== Lung metabolites in female and male F344 rats across 8 weeks of treadmill endurance training ==

Lungs were collected from six-month-old female and male F344 rats that either ran on a treadmill five days a week at about 70% of VO2max for 1, 2, 4 or 8 weeks, or stayed sedentary for 8 weeks. The sedentary controls were placed on a stationary treadmill on the same schedule. Small molecules and lipids were measured by untargeted reversed-phase liquid chromatography–mass spectrometry in positive ion mode.

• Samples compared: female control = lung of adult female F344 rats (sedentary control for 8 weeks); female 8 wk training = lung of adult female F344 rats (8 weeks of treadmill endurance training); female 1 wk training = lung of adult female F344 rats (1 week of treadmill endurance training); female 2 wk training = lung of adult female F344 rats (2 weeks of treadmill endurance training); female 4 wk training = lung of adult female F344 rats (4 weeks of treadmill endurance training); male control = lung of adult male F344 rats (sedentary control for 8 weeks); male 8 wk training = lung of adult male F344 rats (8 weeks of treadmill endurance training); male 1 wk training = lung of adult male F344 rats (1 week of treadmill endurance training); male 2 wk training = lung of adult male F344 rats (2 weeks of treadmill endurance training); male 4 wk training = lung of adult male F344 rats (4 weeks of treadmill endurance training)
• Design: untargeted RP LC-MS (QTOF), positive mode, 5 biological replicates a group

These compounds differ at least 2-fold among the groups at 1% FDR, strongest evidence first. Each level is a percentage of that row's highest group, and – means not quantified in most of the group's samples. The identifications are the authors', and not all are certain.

Metabolite,female control,female 8 wk training,female 1 wk training,female 2 wk training,female 4 wk training,male control,male 8 wk training,male 1 wk training,male 2 wk training,male 4 wk training
Proline,93,100,89,81,91,93,83,15,89,84
CAR 10:1,55,41,48,45,43,87,58,100,91,72
Glycocholic acid,67,48,100,46,61,40,21,13,15,9
CAR 16:3,61,44,57,55,44,91,61,100,96,72
Uric acid,81,84,93,92,100,36,50,41,50,32
LPC 16:1,63,75,53,46,61,77,100,60,53,56
5'-Methylthioadenosine,99,83,54,46,67,100,89,96,55,70
FA 18:1,63,88,53,48,45,100,80,48,63,50
Hippuric acid,71,100,51,66,68,52,50,31,45,48
Sphingosine 1-phosphate,48,58,68,67,77,46,56,100,94,57
SM 40:1;O2,57,60,42,39,43,100,55,65,59,45
CAR 4:0;OH,83,43,100,82,48,79,42,81,70,57
Indoleacetic acid,100,86,71,80,83,97,81,49,62,81

Several of the variable molecules split by sex more than by training time. Uric acid and glycocholic acid are higher in female lungs, while medium- and long-chain acylcarnitines such as CAR 10:1 and CAR 16:3 are mostly higher in males. Lung tissue holds a lot of blood, so circulating metabolites such as bile acids may partly reflect plasma rather than lung cells.